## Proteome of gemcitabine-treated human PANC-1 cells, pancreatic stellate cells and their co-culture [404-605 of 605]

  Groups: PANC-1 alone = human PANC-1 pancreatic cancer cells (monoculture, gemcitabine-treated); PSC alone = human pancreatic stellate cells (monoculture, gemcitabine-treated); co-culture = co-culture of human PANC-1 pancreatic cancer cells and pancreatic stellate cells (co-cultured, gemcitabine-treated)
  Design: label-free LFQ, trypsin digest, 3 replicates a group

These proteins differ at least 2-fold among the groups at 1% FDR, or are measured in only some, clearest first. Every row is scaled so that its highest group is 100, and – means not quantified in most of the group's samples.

| gene | protein | PANC-1 alone | PSC alone | co-culture |
| --- | --- | --- | --- | --- |
| CAV1 | Caveolin-1 | 41 | 100 | 69 |
| PDIA6 | Protein disulfide-isomerase A6 | 96 | 42 | 100 |
| IDH3A | Isocitrate dehydrogenase [NAD] subunit alpha, mitochondrial | 95 | 38 | 100 |
| AK4 | Adenylate kinase 4, mitochondrial | 44 | 100 | 52 |
| PSMD8 | 26S proteasome non-ATPase regulatory subunit 8 | 96 | 46 | 100 |
| G3BP1 | Ras GTPase-activating protein-binding protein 1 | 100 | 38 | 90 |
| U2AF2 | Splicing factor U2AF 65 kDa subunit | 97 | 45 | 100 |
| PRKCA | Protein kinase C alpha type | 45 | 100 | 38 |
| SRP72 | Signal recognition particle subunit SRP72 | 100 | 39 | 72 |
| SOD2 | Superoxide dismutase [Mn], mitochondrial | 100 | 44 | 87 |
| NUCB1 | Nucleobindin-1 | 44 | 100 | 62 |
| TUBB4A | Tubulin beta-4A chain | 90 | 40 | 100 |
| OGA | Protein O-GlcNAcase | 95 | 41 | 100 |
| ADH5 | Alcohol dehydrogenase class-3 | 41 | 100 | 56 |
| CDV3 | Protein CDV3 homolog | 100 | 45 | 92 |
| UBE2M | NEDD8-conjugating enzyme Ubc12 | 100 | 43 | 91 |
| QARS1 | Glutamine--tRNA ligase | 100 | 39 | 91 |
| MAPK1 | Mitogen-activated protein kinase 1 | 48 | 100 | 58 |
| VASP | Vasodilator-stimulated phosphoprotein | 41 | 100 | 56 |
| DDAH1 | N(G),N(G)-dimethylarginine dimethylaminohydrolase 1 | 100 | 45 | 80 |
| DDX39B | Spliceosome RNA helicase DDX39B | 100 | 47 | 87 |
| NUDT21 | Cleavage and polyadenylation specificity factor subunit 5 | 80 | 32 | 100 |
| RPS12 | Small ribosomal subunit protein eS12 | 48 | 100 | 50 |
| TRIM25 | E3 ubiquitin/ISG15 ligase TRIM25 | 100 | 40 | 84 |
| PRPSAP1 | Phosphoribosyl pyrophosphate synthase-associated protein 1 | 100 | 44 | 89 |
| P3H1 | Prolyl 3-hydroxylase 1 | 44 | 100 | 59 |
| HSPD1 | 60 kDa heat shock protein, mitochondrial | 100 | 40 | 88 |
| PGLS | 6-phosphogluconolactonase | 46 | 100 | 55 |
| GFM1 | Elongation factor G, mitochondrial | 100 | 35 | 77 |
| ME1 | NADP-dependent malic enzyme | 43 | 100 | 41 |
| SERBP1 | SERPINE1 mRNA-binding protein 1 | 44 | 100 | 42 |
| HEXB | Beta-hexosaminidase subunit beta | 47 | 100 | 49 |
| DAP | Death-associated protein 1 | 43 | 100 | 77 |
| EIF6 | Eukaryotic translation initiation factor 6 | 100 | 48 | 95 |
| PFDN4 | Prefoldin subunit 4 | 100 | 39 | 81 |
| RACK1 | Small ribosomal subunit protein RACK1 | 46 | 100 | 52 |
| HNRNPDL | Heterogeneous nuclear ribonucleoprotein D-like | 39 | 100 | 39 |
| SH3BGRL3 | SH3 domain-binding glutamic acid-rich-like protein 3 | 33 | 100 | 62 |
| ATOX1 | Copper transport protein ATOX1 | 48 | 100 | 52 |
| HADHA | Trifunctional enzyme subunit alpha, mitochondrial | 100 | 46 | 94 |
| RBM8A | RNA-binding protein 8A | 99 | 41 | 100 |
| RPS17 | Small ribosomal subunit protein eS17 | 41 | 100 | 42 |
| PHGDH | D-3-phosphoglycerate dehydrogenase | 40 | 100 | 49 |
| PGM3 | Phosphoacetylglucosamine mutase | 47 | 100 | 54 |
| SH3BGRL | Adapter SH3BGRL | 50 | 100 | 60 |
| EXOC2 | Exocyst complex component 2 | 100 | 37 | 87 |
| RPE | Ribulose-phosphate 3-epimerase | 100 | 44 | 94 |
| AKR1B1 | Aldo-keto reductase family 1 member B1 | 42 | 100 | 52 |
| EIF3B | Eukaryotic translation initiation factor 3 subunit B | 100 | 47 | 93 |
| PITPNA | Phosphatidylinositol transfer protein alpha isoform | 43 | 100 | 63 |
| GARS1 | Glycine--tRNA ligase | 48 | 100 | 62 |
| IMPDH2 | Inosine-5'-monophosphate dehydrogenase 2 | 100 | 40 | 96 |
| BTF3 | Transcription factor BTF3 | 100 | 41 | 84 |
| EEF1D | Elongation factor 1-delta | 99 | 41 | 100 |
| PFDN6 | Prefoldin subunit 6 | 100 | 46 | 88 |
| PCBP1 | Poly(rC)-binding protein 1 | 100 | 41 | 88 |
| CIAPIN1 | Anamorsin | 100 | 42 | 86 |
| CARHSP1 | Calcium-regulated heat-stable protein 1 | 100 | 49 | 98 |
| FUBP1 | Far upstream element-binding protein 1 | 100 | 47 | 94 |
| GSR | Glutathione reductase, mitochondrial | 50 | 100 | 51 |
| RPL21 | Large ribosomal subunit protein eL21 | 48 | 100 | 45 |
| EIF3A | Eukaryotic translation initiation factor 3 subunit A | 100 | 49 | 91 |
| RPS9 | Small ribosomal subunit protein uS4 | 55 | 100 | 50 |
| CALM3/CALM2/CALM1 | Calmodulin-3 | 74 | 49 | 100 |
| C1QBP | Complement component 1 Q subcomponent-binding protein, mitochondrial | 100 | 47 | 96 |
| COMT | Catechol O-methyltransferase | 47 | 100 | 56 |
| FDXR | NADPH:adrenodoxin oxidoreductase, mitochondrial | 39 | 100 | 53 |
| RPL38 | Large ribosomal subunit protein eL38 | 52 | 100 | 49 |
| RSU1 | Ras suppressor protein 1 | 45 | 100 | 50 |
| ACTA2/ACTG2 | Actin, aortic smooth muscle | 43 | 100 | 45 |
| MYO6 | Unconventional myosin-VI | 100 | 45 | 89 |
| PRMT1 | Protein arginine N-methyltransferase 1 | 100 | 44 | 93 |
| NEDD8 | Ubiquitin-like protein NEDD8 | 42 | 100 | 49 |
| VPS26A | Vacuolar protein sorting-associated protein 26A | 48 | 100 | 53 |
| NIT2 | Omega-amidase NIT2 | 91 | 44 | 100 |
| AHCYL1/AHCYL2 | S-adenosylhomocysteine hydrolase-like protein 1 | 47 | 100 | 48 |
| GCLM | Glutamate--cysteine ligase regulatory subunit | 100 | 48 | 93 |
| ARPC3 | Actin-related protein 2/3 complex subunit 3 | 49 | 100 | 56 |
| H1-5 | Histone H1.5 | 58 | 100 | 46 |
| PHF6 | PHD finger protein 6 | 100 | 41 | 94 |
| CANX | Calnexin | 100 | 42 | 64 |
| ACADVL | Very long-chain specific acyl-CoA dehydrogenase, mitochondrial | 47 | 100 | 46 |
| U2AF1 | Splicing factor U2AF 35 kDa subunit | 100 | 45 | 89 |
| SDF4 | 45 kDa calcium-binding protein | 43 | 100 | 53 |
| ITPA | Inosine triphosphate pyrophosphatase | 100 | 35 | 86 |
| KPNA4 | Importin subunit alpha-3 | 100 | 37 | 91 |
| RPS4X | Small ribosomal subunit protein eS4, X isoform | 55 | 100 | 50 |
| CTSA | Lysosomal protective protein | 43 | 100 | 58 |
| RPS21 | Small ribosomal subunit protein eS21 | 43 | 100 | 51 |
| SNRPN/SNRPB | Small nuclear ribonucleoprotein-associated protein N | 100 | 49 | 75 |
| SPAG9 | C-Jun-amino-terminal kinase-interacting protein 4 | 100 | 45 | 83 |
| GPX1 | Glutathione peroxidase 1 | – | 100 | 40 |
| MYL12A/MYL12B | Myosin regulatory light chain 12A | 50 | 79 | 100 |
| PAK2 | Serine/threonine-protein kinase PAK 2 | 100 | 50 | 93 |
| SH3GLB1 | Endophilin-B1 | 100 | 45 | 82 |
| SF3A1 | Splicing factor 3A subunit 1 | 100 | 41 | 98 |
| TPR | Nucleoprotein TPR | 100 | 42 | 95 |
| GSTM1/GSTM4 | Glutathione S-transferase Mu 1 | – | 100 | 45 |
| GAA | Lysosomal alpha-glucosidase | – | 100 | 47 |
| HSD17B10 | 3-hydroxyacyl-CoA dehydrogenase type-2 | 99 | 48 | 100 |
| AIMP2 | Aminoacyl tRNA synthase complex-interacting multifunctional protein 2 | 99 | 46 | 100 |
| CS | Citrate synthase, mitochondrial | 100 | 46 | 85 |
| ME2 | NAD-dependent malic enzyme, mitochondrial | 100 | 47 | 88 |
| RPS5 | Small ribosomal subunit protein uS7 | 54 | 100 | 50 |
| COPS2 | COP9 signalosome complex subunit 2 | 99 | 50 | 100 |
| POGLUT3 | Protein O-glucosyltransferase 3 | 42 | 100 | 44 |
| HADHB | Trifunctional enzyme subunit beta, mitochondrial | 100 | 49 | 79 |
| EIF1 | Eukaryotic translation initiation factor 1 | 100 | 45 | 92 |
| EIF3G | Eukaryotic translation initiation factor 3 subunit G | 100 | 44 | 65 |
| HMGN4 | High mobility group nucleosome-binding domain-containing protein 4 | 46 | 100 | 44 |
| CKAP4 | Cytoskeleton-associated protein 4 | – | 100 | 39 |
| NIPSNAP3A | Protein NipSnap homolog 3A | 46 | 100 | 53 |
| DNAJA2 | DnaJ homolog subfamily A member 2 | 100 | 44 | 92 |
| PPP1CB | Serine/threonine-protein phosphatase PP1-beta catalytic subunit | 47 | 100 | 84 |
| PPID | Peptidyl-prolyl cis-trans isomerase D | 100 | 45 | 82 |
| AFAP1 | Actin filament-associated protein 1 | 50 | 100 | 67 |
| RPL37A | Large ribosomal subunit protein eL43 | 48 | 100 | 42 |
| MMUT | Methylmalonyl-CoA mutase, mitochondrial | 52 | 100 | 48 |
| CLTB | Clathrin light chain B | 47 | 100 | 51 |
| XRCC5 | X-ray repair cross-complementing protein 5 | 100 | 46 | 94 |
| SNRNP70 | U1 small nuclear ribonucleoprotein 70 kDa | 100 | 46 | 83 |
| GSPT1/GSPT2 | Eukaryotic peptide chain release factor GTP-binding subunit ERF3A | 100 | 50 | 88 |
| PFDN2 | Prefoldin subunit 2 | 100 | 44 | 79 |
| NHLRC2 | NHL repeat-containing protein 2 | 100 | 49 | 93 |
| PNP | Purine nucleoside phosphorylase | 99 | 44 | 100 |
| SNRPG/SNRPGP15 | Small nuclear ribonucleoprotein G | 96 | 47 | 100 |
| NHERF2 | Na(+)/H(+) exchange regulatory cofactor NHE-RF2 | 47 | 100 | 62 |
| GOLGA3 | Golgin subfamily A member 3 | 59 | 100 | 47 |
| MT2A/MT1G | Metallothionein-2 | 57 | 100 | 48 |
| CHMP5 | Charged multivesicular body protein 5 | 100 | 48 | 88 |
| ARID4A | AT-rich interactive domain-containing protein 4A | 76 | 100 | 48 |
| SF3B4 | Splicing factor 3B subunit 4 | 100 | – | 63 |
| MRI1 | Methylthioribose-1-phosphate isomerase | 45 | – | 100 |
| HLA-A | HLA class I histocompatibility antigen, A alpha chain | 100 | – | 72 |
| SQSTM1 | Sequestosome-1 | 100 | – | 76 |
| TUBB8 | Tubulin beta-8 chain | 70 | – | 100 |
| RPLP1 | Large ribosomal subunit protein P1 | 73 | – | 100 |
| BAIAP2 | BAR/IMD domain-containing adapter protein 2 | 100 | – | 75 |
| RRM2 | Ribonucleoside-diphosphate reductase subunit M2 | 100 | – | 69 |
| FAM50A | Protein FAM50A | 100 | – | 73 |
| MARCKSL1 | MARCKS-related protein | 100 | – | 77 |
| PDE5A | cGMP-specific 3',5'-cyclic phosphodiesterase | 100 | – | 77 |
| SUPT5H | Transcription elongation factor SPT5 | 100 | – | 76 |
| MCM6 | DNA replication licensing factor MCM6 | 100 | – | 79 |
| LUC7L3 | Luc7-like protein 3 | 100 | – | 76 |
| CKS1B | Cyclin-dependent kinases regulatory subunit 1 | 100 | – | 80 |
| TSN | Translin | 100 | – | 71 |
| SMC2 | Structural maintenance of chromosomes protein 2 | 100 | – | 78 |
| RRM1 | Ribonucleoside-diphosphate reductase large subunit | 100 | – | 83 |
| MTHFD2 | Bifunctional methylenetetrahydrofolate dehydrogenase/cyclohydrolase, mitochondrial | 100 | – | 81 |
| NUDT1 | Oxidized purine nucleoside triphosphate hydrolase | 100 | – | 83 |
| CPSF6 | Cleavage and polyadenylation specificity factor subunit 6 | 100 | – | 84 |
| FEN1 | Flap endonuclease 1 | 100 | – | 85 |
| KPNA2 | Importin subunit alpha-1 | 100 | – | 82 |
| ALDH1A3 | Retinaldehyde dehydrogenase 3 | 100 | – | 81 |
| MED29 | Mediator of RNA polymerase II transcription subunit 29 | 100 | – | 85 |
| BCCIP | BRCA2 and CDKN1A-interacting protein | 100 | – | 87 |
| IMUP | Immortalization up-regulated protein | 82 | – | 100 |
| DUT | Deoxyuridine 5'-triphosphate nucleotidohydrolase, mitochondrial | 100 | – | 84 |
| IPO7 | Importin-7 | 85 | – | 100 |
| HPCAL1 | Hippocalcin-like protein 1 | 100 | – | 85 |
| DCTPP1 | dCTP pyrophosphatase 1 | 100 | – | 87 |
| CDK1 | Cyclin-dependent kinase 1 | 100 | – | 87 |
| TNFAIP2 | Tumor necrosis factor alpha-induced protein 2 | 100 | – | 87 |
| USP10 | Ubiquitin carboxyl-terminal hydrolase 10 | 89 | – | 100 |
| TRAP1 | Heat shock protein 75 kDa, mitochondrial | 100 | – | 89 |
| RANGAP1 | Ran GTPase-activating protein 1 | 100 | – | 90 |
| BUB3 | Mitotic checkpoint protein BUB3 | 100 | – | 88 |
| AKT2 | RAC-beta serine/threonine-protein kinase | 100 | – | 88 |
| CES1 | Liver carboxylesterase 1 | 100 | – | 90 |
| MCM4 | DNA replication licensing factor MCM4 | 100 | – | 91 |
| DNAJC9 | DnaJ homolog subfamily C member 9 | 100 | – | 89 |
| RPA2 | Replication protein A 32 kDa subunit | 88 | – | 100 |
| EFHD2 | EF-hand domain-containing protein D2 | 100 | – | 89 |
| SNRPE | Small nuclear ribonucleoprotein E | 100 | – | 90 |
| UBQLN1 | Ubiquilin-1 | 92 | – | 100 |
| PAFAH1B3 | Platelet-activating factor acetylhydrolase IB subunit alpha1 | 100 | – | 93 |
| NCAPG | Condensin complex subunit 3 | 94 | – | 100 |
| CRIP1 | Cysteine-rich protein 1 | 100 | – | 96 |
| TIMM13 | Mitochondrial import inner membrane translocase subunit Tim13 | 95 | – | 100 |
| PRPF19 | Pre-mRNA-processing factor 19 | 100 | – | 95 |
| EEF1A2 | Elongation factor 1-alpha 2 | 95 | – | 100 |
| FBL | rRNA 2'-O-methyltransferase fibrillarin | 100 | – | 97 |
| DNAJB11 | DnaJ homolog subfamily B member 11 | 97 | – | 100 |
| CUTA | Protein CutA | 100 | – | 98 |
| HSP90AB2P | Putative heat shock protein HSP 90-beta 2 | 99 | – | 100 |
| KPNA6 | Importin subunit alpha-7 | 99 | – | 100 |
| EIF4A3 | Eukaryotic initiation factor 4A-III | 100 | – | 99 |
| SGTA | Small glutamine-rich tetratricopeptide repeat-containing protein alpha | 99 | – | 100 |
| DDX21 | Nucleolar RNA helicase 2 | 100 | – | 100 |
| RPS27L | Ribosomal protein eS27-like | – | 100 | – |
| PPP2CB | Serine/threonine-protein phosphatase 2A catalytic subunit beta isoform | – | 100 | – |
| ALDH1L1 | Cytosolic 10-formyltetrahydrofolate dehydrogenase | – | 100 | – |
| LAMB4 | Laminin subunit beta-4 | – | 100 | – |
| LMOD1 | Leiomodin-1 | – | 100 | – |
| ATP2B4 | Plasma membrane calcium-transporting ATPase 4 | – | 100 | – |
| FBLIM1 | Filamin-binding LIM protein 1 | – | 100 | – |
| BDH2 | Dehydrogenase/reductase SDR family member 6 | – | 100 | – |
| ARSB | Arylsulfatase B | – | 100 | – |
| COL6A1 | Collagen alpha-1(VI) chain | – | 100 | – |
| TGFB1I1 | Transforming growth factor beta-1-induced transcript 1 protein | – | 100 | – |
| RND3 | Rho-related GTP-binding protein RhoE | – | 100 | – |